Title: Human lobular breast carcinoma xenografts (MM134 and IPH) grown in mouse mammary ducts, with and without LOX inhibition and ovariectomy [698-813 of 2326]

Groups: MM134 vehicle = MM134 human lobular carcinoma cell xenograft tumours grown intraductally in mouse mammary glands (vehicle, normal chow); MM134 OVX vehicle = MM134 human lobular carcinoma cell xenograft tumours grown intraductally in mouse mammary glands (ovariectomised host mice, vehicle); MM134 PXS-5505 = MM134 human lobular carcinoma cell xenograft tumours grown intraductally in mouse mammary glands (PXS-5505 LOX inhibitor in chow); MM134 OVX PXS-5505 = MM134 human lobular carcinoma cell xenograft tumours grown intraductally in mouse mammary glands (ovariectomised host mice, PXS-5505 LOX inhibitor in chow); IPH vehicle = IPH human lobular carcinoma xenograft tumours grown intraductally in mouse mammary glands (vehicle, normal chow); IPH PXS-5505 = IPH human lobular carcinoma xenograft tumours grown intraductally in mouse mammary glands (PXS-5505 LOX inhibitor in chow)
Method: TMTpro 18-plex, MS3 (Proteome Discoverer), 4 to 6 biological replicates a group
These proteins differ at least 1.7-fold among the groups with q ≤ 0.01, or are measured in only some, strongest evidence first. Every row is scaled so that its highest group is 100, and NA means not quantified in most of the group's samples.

PTPN6 (Tyrosine-protein phosphatase non-receptor type 6) | MM134 vehicle = 29, MM134 OVX vehicle = 30, MM134 PXS-5505 = 28, MM134 OVX PXS-5505 = 28, IPH vehicle = 100, IPH PXS-5505 = 81
Ehd4 (EH domain-containing protein 4) from Mus musculus | MM134 vehicle = 28, MM134 OVX vehicle = 32, MM134 PXS-5505 = 36, MM134 OVX PXS-5505 = 31, IPH vehicle = 96, IPH PXS-5505 = 100
TMEM33 (Transmembrane protein 33) | MM134 vehicle = 22, MM134 OVX vehicle = 24, MM134 PXS-5505 = 21, MM134 OVX PXS-5505 = 18, IPH vehicle = 93, IPH PXS-5505 = 100
MVD (Diphosphomevalonate decarboxylase) | MM134 vehicle = 46, MM134 OVX vehicle = 32, MM134 PXS-5505 = 42, MM134 OVX PXS-5505 = 36, IPH vehicle = 100, IPH PXS-5505 = 85
MBOAT7 (Membrane-bound acylglycerophosphatidylinositol O-acyltransferase MBOAT7) | MM134 vehicle = 28, MM134 OVX vehicle = 31, MM134 PXS-5505 = 38, MM134 OVX PXS-5505 = 25, IPH vehicle = 100, IPH PXS-5505 = 87
Nckap1l (Nck-associated protein 1-like) from Mus musculus | MM134 vehicle = 32, MM134 OVX vehicle = 37, MM134 PXS-5505 = 42, MM134 OVX PXS-5505 = 33, IPH vehicle = 89, IPH PXS-5505 = 100
TFG (Protein TFG) | MM134 vehicle = 50, MM134 OVX vehicle = 41, MM134 PXS-5505 = 46, MM134 OVX PXS-5505 = 46, IPH vehicle = 94, IPH PXS-5505 = 100
RUSF1 (RUS family member 1) | MM134 vehicle = 34, MM134 OVX vehicle = 29, MM134 PXS-5505 = 30, MM134 OVX PXS-5505 = 29, IPH vehicle = 100, IPH PXS-5505 = 100
PAFAH1B3 (Platelet-activating factor acetylhydrolase IB subunit alpha1) | MM134 vehicle = 100, MM134 OVX vehicle = 85, MM134 PXS-5505 = 82, MM134 OVX PXS-5505 = 85, IPH vehicle = 36, IPH PXS-5505 = 36
SEPTIN3 (Neuronal-specific septin-3) | MM134 vehicle = 100, MM134 OVX vehicle = 66, MM134 PXS-5505 = 72, MM134 OVX PXS-5505 = 72, IPH vehicle = 24, IPH PXS-5505 = 25
AVEN (Cell death regulator Aven) | MM134 vehicle = 100, MM134 OVX vehicle = 72, MM134 PXS-5505 = 78, MM134 OVX PXS-5505 = 82, IPH vehicle = 34, IPH PXS-5505 = 32
SMAP2 (Stromal membrane-associated protein 2) | MM134 vehicle = 93, MM134 OVX vehicle = 100, MM134 PXS-5505 = 72, MM134 OVX PXS-5505 = 96, IPH vehicle = 35, IPH PXS-5505 = 30
PBLD (Phenazine biosynthesis-like domain-containing protein) | MM134 vehicle = 90, MM134 OVX vehicle = 90, MM134 PXS-5505 = 100, MM134 OVX PXS-5505 = 83, IPH vehicle = 30, IPH PXS-5505 = 24
PPP1R2 (Protein phosphatase inhibitor 2) | MM134 vehicle = 50, MM134 OVX vehicle = 44, MM134 PXS-5505 = 42, MM134 OVX PXS-5505 = 49, IPH vehicle = 100, IPH PXS-5505 = 100
FDPS (Farnesyl pyrophosphate synthase) | MM134 vehicle = 38, MM134 OVX vehicle = 37, MM134 PXS-5505 = 36, MM134 OVX PXS-5505 = 31, IPH vehicle = 100, IPH PXS-5505 = 87
CELSR2 (Cadherin EGF LAG seven-pass G-type receptor 2) | MM134 vehicle = 89, MM134 OVX vehicle = 63, MM134 PXS-5505 = 100, MM134 OVX PXS-5505 = 74, IPH vehicle = 21, IPH PXS-5505 = 29
LYPD3 (Ly6/PLAUR domain-containing protein 3) | MM134 vehicle = 55, MM134 OVX vehicle = 97, MM134 PXS-5505 = 43, MM134 OVX PXS-5505 = 100, IPH vehicle = 33, IPH PXS-5505 = 24
ENOPH1 (Enolase-phosphatase E1) | MM134 vehicle = 85, MM134 OVX vehicle = 96, MM134 PXS-5505 = 84, MM134 OVX PXS-5505 = 100, IPH vehicle = 28, IPH PXS-5505 = 34
EBAG9 (Receptor-binding cancer antigen expressed on SiSo cells) | MM134 vehicle = 29, MM134 OVX vehicle = 15, MM134 PXS-5505 = 19, MM134 OVX PXS-5505 = 21, IPH vehicle = 100, IPH PXS-5505 = 86
STIP1 (Stress-induced-phosphoprotein 1) | MM134 vehicle = 43, MM134 OVX vehicle = 34, MM134 PXS-5505 = 35, MM134 OVX PXS-5505 = 39, IPH vehicle = 100, IPH PXS-5505 = 96
SRP14 (Signal recognition particle 14 kDa protein) | MM134 vehicle = 100, MM134 OVX vehicle = 91, MM134 PXS-5505 = 76, MM134 OVX PXS-5505 = 90, IPH vehicle = 31, IPH PXS-5505 = 29
CAMK2D (Calcium/calmodulin-dependent protein kinase type II subunit delta) | MM134 vehicle = 30, MM134 OVX vehicle = 32, MM134 PXS-5505 = 36, MM134 OVX PXS-5505 = 28, IPH vehicle = 100, IPH PXS-5505 = 94
MNAT1 (CDK-activating kinase assembly factor MAT1) | MM134 vehicle = 88, MM134 OVX vehicle = 86, MM134 PXS-5505 = 81, MM134 OVX PXS-5505 = 100, IPH vehicle = 38, IPH PXS-5505 = 36
MAN2A2 (Alpha-mannosidase 2x) | MM134 vehicle = 32, MM134 OVX vehicle = 27, MM134 PXS-5505 = 33, MM134 OVX PXS-5505 = 31, IPH vehicle = 97, IPH PXS-5505 = 100
SUPT16H (FACT complex subunit SPT16) | MM134 vehicle = 91, MM134 OVX vehicle = 85, MM134 PXS-5505 = 84, MM134 OVX PXS-5505 = 100, IPH vehicle = 31, IPH PXS-5505 = 32
EIF2D (Eukaryotic translation initiation factor 2D) | MM134 vehicle = 38, MM134 OVX vehicle = 30, MM134 PXS-5505 = 34, MM134 OVX PXS-5505 = 28, IPH vehicle = 100, IPH PXS-5505 = 85
SURF1 (Surfeit locus protein 1) | MM134 vehicle = 36, MM134 OVX vehicle = 33, MM134 PXS-5505 = 29, MM134 OVX PXS-5505 = 31, IPH vehicle = 100, IPH PXS-5505 = 92
SPINT2 (Kunitz-type protease inhibitor 2) | MM134 vehicle = 36, MM134 OVX vehicle = 21, MM134 PXS-5505 = 18, MM134 OVX PXS-5505 = 20, IPH vehicle = 100, IPH PXS-5505 = 100
FSD1L (FSD1-like protein) | MM134 vehicle = 100, MM134 OVX vehicle = 87, MM134 PXS-5505 = 87, MM134 OVX PXS-5505 = 82, IPH vehicle = 36, IPH PXS-5505 = 36
FAM98B (Protein FAM98B) | MM134 vehicle = 87, MM134 OVX vehicle = 100, MM134 PXS-5505 = 74, MM134 OVX PXS-5505 = 79, IPH vehicle = 26, IPH PXS-5505 = 27
RNF14 (E3 ubiquitin-protein ligase RNF14) | MM134 vehicle = 35, MM134 OVX vehicle = 39, MM134 PXS-5505 = 38, MM134 OVX PXS-5505 = 38, IPH vehicle = 100, IPH PXS-5505 = 85
MSTO1 (Protein misato homolog 1) | MM134 vehicle = 34, MM134 OVX vehicle = 33, MM134 PXS-5505 = 30, MM134 OVX PXS-5505 = 27, IPH vehicle = 100, IPH PXS-5505 = 95
LPGAT1 (Acyl-CoA:lysophosphatidylglycerol acyltransferase 1) | MM134 vehicle = 22, MM134 OVX vehicle = 27, MM134 PXS-5505 = 25, MM134 OVX PXS-5505 = 22, IPH vehicle = 99, IPH PXS-5505 = 100
SPCS3 (Signal peptidase complex subunit 3) | MM134 vehicle = 41, MM134 OVX vehicle = 35, MM134 PXS-5505 = 41, MM134 OVX PXS-5505 = 32, IPH vehicle = 100, IPH PXS-5505 = 94
SOD2 (Superoxide dismutase [Mn], mitochondrial) | MM134 vehicle = 77, MM134 OVX vehicle = 100, MM134 PXS-5505 = 80, MM134 OVX PXS-5505 = 92, IPH vehicle = 36, IPH PXS-5505 = 37
Ifitm3 (Interferon-induced transmembrane protein 3) from Mus musculus | MM134 vehicle = 31, MM134 OVX vehicle = 23, MM134 PXS-5505 = 33, MM134 OVX PXS-5505 = 26, IPH vehicle = 100, IPH PXS-5505 = 83
EMC8 (ER membrane protein complex subunit 8) | MM134 vehicle = 40, MM134 OVX vehicle = 36, MM134 PXS-5505 = 35, MM134 OVX PXS-5505 = 37, IPH vehicle = 100, IPH PXS-5505 = 93
PFKP (ATP-dependent 6-phosphofructokinase, platelet type) | MM134 vehicle = 17, MM134 OVX vehicle = 17, MM134 PXS-5505 = 19, MM134 OVX PXS-5505 = 18, IPH vehicle = 67, IPH PXS-5505 = 100
GFUS (GDP-L-fucose synthase) | MM134 vehicle = 42, MM134 OVX vehicle = 31, MM134 PXS-5505 = 34, MM134 OVX PXS-5505 = 30, IPH vehicle = 100, IPH PXS-5505 = 96
DENND2D (DENN domain-containing protein 2D) | MM134 vehicle = 28, MM134 OVX vehicle = 26, MM134 PXS-5505 = 23, MM134 OVX PXS-5505 = 26, IPH vehicle = 88, IPH PXS-5505 = 100
RRN3 (RNA polymerase I-specific transcription initiation factor RRN3) | MM134 vehicle = 29, MM134 OVX vehicle = 24, MM134 PXS-5505 = 24, MM134 OVX PXS-5505 = 29, IPH vehicle = 87, IPH PXS-5505 = 100
COG3 (Conserved oligomeric Golgi complex subunit 3) | MM134 vehicle = 31, MM134 OVX vehicle = 32, MM134 PXS-5505 = 31, MM134 OVX PXS-5505 = 28, IPH vehicle = 100, IPH PXS-5505 = 90
GRHL1 (Grainyhead-like protein 1 homolog) | MM134 vehicle = 32, MM134 OVX vehicle = 32, MM134 PXS-5505 = 31, MM134 OVX PXS-5505 = 31, IPH vehicle = 96, IPH PXS-5505 = 100
SPTLC2 (Serine palmitoyltransferase 2) | MM134 vehicle = 25, MM134 OVX vehicle = 29, MM134 PXS-5505 = 22, MM134 OVX PXS-5505 = 24, IPH vehicle = 100, IPH PXS-5505 = 88
TPX2 (Targeting protein for Xklp2) | MM134 vehicle = 55, MM134 OVX vehicle = 27, MM134 PXS-5505 = 46, MM134 OVX PXS-5505 = 30, IPH vehicle = 100, IPH PXS-5505 = 97
Dhx32 (Putative pre-mRNA-splicing factor ATP-dependent RNA helicase DHX32) from Mus musculus | MM134 vehicle = 17, MM134 OVX vehicle = 31, MM134 PXS-5505 = 30, MM134 OVX PXS-5505 = 43, IPH vehicle = 82, IPH PXS-5505 = 100
SPRYD4 (SPRY domain-containing protein 4) | MM134 vehicle = 41, MM134 OVX vehicle = 51, MM134 PXS-5505 = 44, MM134 OVX PXS-5505 = 49, IPH vehicle = 100, IPH PXS-5505 = 96
AGR2 (Anterior gradient protein 2 homolog) | MM134 vehicle = 75, MM134 OVX vehicle = 18, MM134 PXS-5505 = 100, MM134 OVX PXS-5505 = 14, IPH vehicle = 20, IPH PXS-5505 = 18
SNX1 (Sorting nexin-1) | MM134 vehicle = 43, MM134 OVX vehicle = 36, MM134 PXS-5505 = 38, MM134 OVX PXS-5505 = 35, IPH vehicle = 100, IPH PXS-5505 = 95
CANT1 (Soluble calcium-activated nucleotidase 1) | MM134 vehicle = 39, MM134 OVX vehicle = 33, MM134 PXS-5505 = 35, MM134 OVX PXS-5505 = 33, IPH vehicle = 100, IPH PXS-5505 = 95
SLC27A1 (Long-chain fatty acid transport protein 1) | MM134 vehicle = 33, MM134 OVX vehicle = 29, MM134 PXS-5505 = 30, MM134 OVX PXS-5505 = 32, IPH vehicle = 100, IPH PXS-5505 = 79
PHYH (Phytanoyl-CoA dioxygenase, peroxisomal) | MM134 vehicle = 32, MM134 OVX vehicle = 56, MM134 PXS-5505 = 30, MM134 OVX PXS-5505 = 56, IPH vehicle = 100, IPH PXS-5505 = 97
ELOC (Elongin-C) | MM134 vehicle = 100, MM134 OVX vehicle = 92, MM134 PXS-5505 = 98, MM134 OVX PXS-5505 = 93, IPH vehicle = 45, IPH PXS-5505 = 34
ROCK2 (Rho-associated protein kinase 2) | MM134 vehicle = 24, MM134 OVX vehicle = 20, MM134 PXS-5505 = 23, MM134 OVX PXS-5505 = 23, IPH vehicle = 100, IPH PXS-5505 = 82
NHLRC2 (NHL repeat-containing protein 2) | MM134 vehicle = 94, MM134 OVX vehicle = 95, MM134 PXS-5505 = 75, MM134 OVX PXS-5505 = 100, IPH vehicle = 38, IPH PXS-5505 = 38
CYB5R4 (Cytochrome b5 reductase 4) | MM134 vehicle = 34, MM134 OVX vehicle = 31, MM134 PXS-5505 = 31, MM134 OVX PXS-5505 = 32, IPH vehicle = 89, IPH PXS-5505 = 100
NUCKS1 (Nuclear ubiquitous casein and cyclin-dependent kinase substrate 1) | MM134 vehicle = 100, MM134 OVX vehicle = 100, MM134 PXS-5505 = 78, MM134 OVX PXS-5505 = 88, IPH vehicle = 33, IPH PXS-5505 = 34
FBLN1 (Fibulin-1) | MM134 vehicle = 76, MM134 OVX vehicle = 21, MM134 PXS-5505 = 54, MM134 OVX PXS-5505 = 20, IPH vehicle = 100, IPH PXS-5505 = 85
EMC1 (ER membrane protein complex subunit 1) | MM134 vehicle = 44, MM134 OVX vehicle = 41, MM134 PXS-5505 = 51, MM134 OVX PXS-5505 = 41, IPH vehicle = 100, IPH PXS-5505 = 85
COX5A (Cytochrome c oxidase subunit 5A, mitochondrial) | MM134 vehicle = 62, MM134 OVX vehicle = 40, MM134 PXS-5505 = 42, MM134 OVX PXS-5505 = 47, IPH vehicle = 99, IPH PXS-5505 = 100
IFIH1 (Interferon-induced helicase C domain-containing protein 1) | MM134 vehicle = 34, MM134 OVX vehicle = 35, MM134 PXS-5505 = 33, MM134 OVX PXS-5505 = 36, IPH vehicle = 100, IPH PXS-5505 = 96
FARP1 (FERM, ARHGEF and pleckstrin domain-containing protein 1) | MM134 vehicle = 33, MM134 OVX vehicle = 33, MM134 PXS-5505 = 34, MM134 OVX PXS-5505 = 31, IPH vehicle = 100, IPH PXS-5505 = 85
Msi2 (RNA-binding protein Musashi homolog 2) from Mus musculus | MM134 vehicle = 100, MM134 OVX vehicle = 91, MM134 PXS-5505 = 92, MM134 OVX PXS-5505 = 90, IPH vehicle = 44, IPH PXS-5505 = 42
GORASP2 (Golgi reassembly-stacking protein 2) | MM134 vehicle = 51, MM134 OVX vehicle = 43, MM134 PXS-5505 = 40, MM134 OVX PXS-5505 = 42, IPH vehicle = 99, IPH PXS-5505 = 100
FNTA (Protein farnesyltransferase/geranylgeranyltransferase type-1 subunit alpha) | MM134 vehicle = 55, MM134 OVX vehicle = 45, MM134 PXS-5505 = 42, MM134 OVX PXS-5505 = 46, IPH vehicle = 99, IPH PXS-5505 = 100
Eppk1 (Epiplakin) from Mus musculus | MM134 vehicle = 18, MM134 OVX vehicle = 33, MM134 PXS-5505 = 40, MM134 OVX PXS-5505 = 25, IPH vehicle = 100, IPH PXS-5505 = 68
PRR15 (Proline-rich protein 15) | MM134 vehicle = 100, MM134 OVX vehicle = 86, MM134 PXS-5505 = 70, MM134 OVX PXS-5505 = 82, IPH vehicle = 37, IPH PXS-5505 = 33
Cops5 (COP9 signalosome complex subunit 5) from Mus musculus | MM134 vehicle = 97, MM134 OVX vehicle = 99, MM134 PXS-5505 = 91, MM134 OVX PXS-5505 = 100, IPH vehicle = 41, IPH PXS-5505 = 38
MTX2 (Metaxin-2) | MM134 vehicle = 82, MM134 OVX vehicle = 100, MM134 PXS-5505 = 82, MM134 OVX PXS-5505 = 100, IPH vehicle = 55, IPH PXS-5505 = 32
ETFB (Electron transfer flavoprotein subunit beta) | MM134 vehicle = 50, MM134 OVX vehicle = 42, MM134 PXS-5505 = 37, MM134 OVX PXS-5505 = 41, IPH vehicle = 100, IPH PXS-5505 = 95
ASPH (Aspartyl/asparaginyl beta-hydroxylase) | MM134 vehicle = 100, MM134 OVX vehicle = 98, MM134 PXS-5505 = 89, MM134 OVX PXS-5505 = 95, IPH vehicle = 33, IPH PXS-5505 = 29
ERI3 (ERI1 exoribonuclease 3) | MM134 vehicle = 100, MM134 OVX vehicle = 81, MM134 PXS-5505 = 78, MM134 OVX PXS-5505 = 81, IPH vehicle = 34, IPH PXS-5505 = 37
RAD9A (Cell cycle checkpoint control protein RAD9A) | MM134 vehicle = 100, MM134 OVX vehicle = 86, MM134 PXS-5505 = 77, MM134 OVX PXS-5505 = 75, IPH vehicle = 28, IPH PXS-5505 = 31
AGO1 (Protein argonaute-1) | MM134 vehicle = 89, MM134 OVX vehicle = 100, MM134 PXS-5505 = 90, MM134 OVX PXS-5505 = 97, IPH vehicle = 41, IPH PXS-5505 = 43
BAD (Bcl2-associated agonist of cell death) | MM134 vehicle = 45, MM134 OVX vehicle = 37, MM134 PXS-5505 = 41, MM134 OVX PXS-5505 = 40, IPH vehicle = 91, IPH PXS-5505 = 100
CFL2 (Cofilin-2) | MM134 vehicle = 77, MM134 OVX vehicle = 98, MM134 PXS-5505 = 85, MM134 OVX PXS-5505 = 100, IPH vehicle = 32, IPH PXS-5505 = 27
OCLN (Occludin) | MM134 vehicle = 49, MM134 OVX vehicle = 36, MM134 PXS-5505 = 43, MM134 OVX PXS-5505 = 34, IPH vehicle = 100, IPH PXS-5505 = 96
Mthfd1l (Monofunctional C1-tetrahydrofolate synthase, mitochondrial) from Mus musculus | MM134 vehicle = 29, MM134 OVX vehicle = 37, MM134 PXS-5505 = 41, MM134 OVX PXS-5505 = 38, IPH vehicle = 100, IPH PXS-5505 = 94
VIL1 (Villin-1) | MM134 vehicle = 99, MM134 OVX vehicle = 38, MM134 PXS-5505 = 100, MM134 OVX PXS-5505 = 30, IPH vehicle = 20, IPH PXS-5505 = 20
CAPG (Macrophage-capping protein) | MM134 vehicle = 57, MM134 OVX vehicle = 36, MM134 PXS-5505 = 45, MM134 OVX PXS-5505 = 39, IPH vehicle = 100, IPH PXS-5505 = 99
NUDT5 (ADP-sugar pyrophosphatase) | MM134 vehicle = 82, MM134 OVX vehicle = 82, MM134 PXS-5505 = 100, MM134 OVX PXS-5505 = 93, IPH vehicle = 39, IPH PXS-5505 = 34
SUSD2 (Sushi domain-containing protein 2) | MM134 vehicle = 82, MM134 OVX vehicle = 100, MM134 PXS-5505 = 81, MM134 OVX PXS-5505 = 96, IPH vehicle = 35, IPH PXS-5505 = 38
NADSYN1 (Glutamine-dependent NAD(+) synthetase) | MM134 vehicle = 33, MM134 OVX vehicle = 30, MM134 PXS-5505 = 22, MM134 OVX PXS-5505 = 25, IPH vehicle = 100, IPH PXS-5505 = 93
SUCLG2 (Succinate--CoA ligase [GDP-forming] subunit beta, mitochondrial) | MM134 vehicle = 84, MM134 OVX vehicle = 100, MM134 PXS-5505 = 70, MM134 OVX PXS-5505 = 84, IPH vehicle = 39, IPH PXS-5505 = 39
CDK5RAP3 (CDK5 regulatory subunit-associated protein 3) | MM134 vehicle = 37, MM134 OVX vehicle = 36, MM134 PXS-5505 = 33, MM134 OVX PXS-5505 = 35, IPH vehicle = 100, IPH PXS-5505 = 90
Ttll12 (Tubulin--tyrosine ligase-like protein 12) from Mus musculus | MM134 vehicle = 100, MM134 OVX vehicle = 91, MM134 PXS-5505 = 99, MM134 OVX PXS-5505 = 92, IPH vehicle = 35, IPH PXS-5505 = 31
TAP1 (Antigen peptide transporter 1) | MM134 vehicle = 27, MM134 OVX vehicle = 27, MM134 PXS-5505 = 26, MM134 OVX PXS-5505 = 27, IPH vehicle = 98, IPH PXS-5505 = 100
UTRN (Utrophin) | MM134 vehicle = 83, MM134 OVX vehicle = 100, MM134 PXS-5505 = 93, MM134 OVX PXS-5505 = 99, IPH vehicle = 39, IPH PXS-5505 = 39
TXNL1 (Thioredoxin-like protein 1) | MM134 vehicle = 100, MM134 OVX vehicle = 94, MM134 PXS-5505 = 90, MM134 OVX PXS-5505 = 97, IPH vehicle = 47, IPH PXS-5505 = 38
ASL (Argininosuccinate lyase) | MM134 vehicle = 31, MM134 OVX vehicle = 37, MM134 PXS-5505 = 28, MM134 OVX PXS-5505 = 30, IPH vehicle = 100, IPH PXS-5505 = 77
POU2F1 (POU domain, class 2, transcription factor 1) | MM134 vehicle = 100, MM134 OVX vehicle = 85, MM134 PXS-5505 = 82, MM134 OVX PXS-5505 = 88, IPH vehicle = 41, IPH PXS-5505 = 43
PSMB5 (Proteasome subunit beta type-5) | MM134 vehicle = 100, MM134 OVX vehicle = 97, MM134 PXS-5505 = 93, MM134 OVX PXS-5505 = 90, IPH vehicle = 37, IPH PXS-5505 = 37
RAB3IP (Rab-3A-interacting protein) | MM134 vehicle = 37, MM134 OVX vehicle = 31, MM134 PXS-5505 = 40, MM134 OVX PXS-5505 = 29, IPH vehicle = 100, IPH PXS-5505 = 93
S100P (Protein S100-P) | MM134 vehicle = 14, MM134 OVX vehicle = 20, MM134 PXS-5505 = 13, MM134 OVX PXS-5505 = 23, IPH vehicle = 93, IPH PXS-5505 = 100
HTRA2 (Serine protease HTRA2, mitochondrial) | MM134 vehicle = 100, MM134 OVX vehicle = 96, MM134 PXS-5505 = 91, MM134 OVX PXS-5505 = 95, IPH vehicle = 38, IPH PXS-5505 = 35
PCBP3 (Poly(rC)-binding protein 3) | MM134 vehicle = 100, MM134 OVX vehicle = 87, MM134 PXS-5505 = 92, MM134 OVX PXS-5505 = 85, IPH vehicle = 23, IPH PXS-5505 = 37
Hnrnpa2b1 (Heterogeneous nuclear ribonucleoproteins A2/B1) from Mus musculus | MM134 vehicle = 100, MM134 OVX vehicle = 97, MM134 PXS-5505 = 87, MM134 OVX PXS-5505 = 94, IPH vehicle = 43, IPH PXS-5505 = 40
NEO1 (Neogenin) | MM134 vehicle = 100, MM134 OVX vehicle = 86, MM134 PXS-5505 = 85, MM134 OVX PXS-5505 = 81, IPH vehicle = 39, IPH PXS-5505 = 43
EIF4A2 (Eukaryotic initiation factor 4A-II) | MM134 vehicle = 100, MM134 OVX vehicle = 98, MM134 PXS-5505 = 100, MM134 OVX PXS-5505 = 91, IPH vehicle = 38, IPH PXS-5505 = 37
GLUL (Glutamine synthetase) | MM134 vehicle = 72, MM134 OVX vehicle = 68, MM134 PXS-5505 = 100, MM134 OVX PXS-5505 = 78, IPH vehicle = 26, IPH PXS-5505 = 27
AGA (N(4)-(beta-N-acetylglucosaminyl)-L-asparaginase) | MM134 vehicle = 27, MM134 OVX vehicle = 30, MM134 PXS-5505 = 28, MM134 OVX PXS-5505 = 33, IPH vehicle = 100, IPH PXS-5505 = 70
RALY (RNA-binding protein Raly) | MM134 vehicle = 59, MM134 OVX vehicle = 39, MM134 PXS-5505 = 44, MM134 OVX PXS-5505 = 33, IPH vehicle = 99, IPH PXS-5505 = 100
NFX1 (Transcriptional repressor NF-X1) | MM134 vehicle = 33, MM134 OVX vehicle = 42, MM134 PXS-5505 = 39, MM134 OVX PXS-5505 = 43, IPH vehicle = 97, IPH PXS-5505 = 100
ADIPOR1 (Adiponectin receptor protein 1) | MM134 vehicle = 40, MM134 OVX vehicle = 29, MM134 PXS-5505 = 31, MM134 OVX PXS-5505 = 25, IPH vehicle = 100, IPH PXS-5505 = 93
TFAM (Transcription factor A, mitochondrial) | MM134 vehicle = 98, MM134 OVX vehicle = 100, MM134 PXS-5505 = 93, MM134 OVX PXS-5505 = 92, IPH vehicle = 40, IPH PXS-5505 = 44
MINDY3 (Ubiquitin carboxyl-terminal hydrolase MINDY-3) | MM134 vehicle = 85, MM134 OVX vehicle = 99, MM134 PXS-5505 = 94, MM134 OVX PXS-5505 = 100, IPH vehicle = 39, IPH PXS-5505 = 41
MGP (Matrix Gla protein) | MM134 vehicle = 94, MM134 OVX vehicle = 26, MM134 PXS-5505 = 100, MM134 OVX PXS-5505 = 19, IPH vehicle = 75, IPH PXS-5505 = 60
MTMR14 (Phosphatidylinositol-3,5-bisphosphate 3-phosphatase MTMR14) | MM134 vehicle = 39, MM134 OVX vehicle = 28, MM134 PXS-5505 = 37, MM134 OVX PXS-5505 = 40, IPH vehicle = 100, IPH PXS-5505 = 86
SPCS1 (Signal peptidase complex subunit 1) | MM134 vehicle = 33, MM134 OVX vehicle = 22, MM134 PXS-5505 = 22, MM134 OVX PXS-5505 = 22, IPH vehicle = 100, IPH PXS-5505 = 99
SPAG1 (Sperm-associated antigen 1) | MM134 vehicle = 37, MM134 OVX vehicle = 30, MM134 PXS-5505 = 36, MM134 OVX PXS-5505 = 38, IPH vehicle = 100, IPH PXS-5505 = 98
SND1 (Staphylococcal nuclease domain-containing protein 1) | MM134 vehicle = 42, MM134 OVX vehicle = 37, MM134 PXS-5505 = 46, MM134 OVX PXS-5505 = 38, IPH vehicle = 100, IPH PXS-5505 = 82
SLC27A3 (Long-chain fatty acid transport protein 3) | MM134 vehicle = 28, MM134 OVX vehicle = 28, MM134 PXS-5505 = 28, MM134 OVX PXS-5505 = 26, IPH vehicle = 91, IPH PXS-5505 = 100
CRAT (Carnitine O-acetyltransferase) | MM134 vehicle = 35, MM134 OVX vehicle = 40, MM134 PXS-5505 = 35, MM134 OVX PXS-5505 = 41, IPH vehicle = 100, IPH PXS-5505 = 93
MVP (Major vault protein) | MM134 vehicle = 39, MM134 OVX vehicle = 46, MM134 PXS-5505 = 38, MM134 OVX PXS-5505 = 51, IPH vehicle = 100, IPH PXS-5505 = 98
PTRH2 (Peptidyl-tRNA hydrolase 2, mitochondrial) | MM134 vehicle = 46, MM134 OVX vehicle = 31, MM134 PXS-5505 = 37, MM134 OVX PXS-5505 = 36, IPH vehicle = 99, IPH PXS-5505 = 100
IGSF3 (Immunoglobulin superfamily member 3) | MM134 vehicle = 74, MM134 OVX vehicle = 100, MM134 PXS-5505 = 59, MM134 OVX PXS-5505 = 91, IPH vehicle = 31, IPH PXS-5505 = 32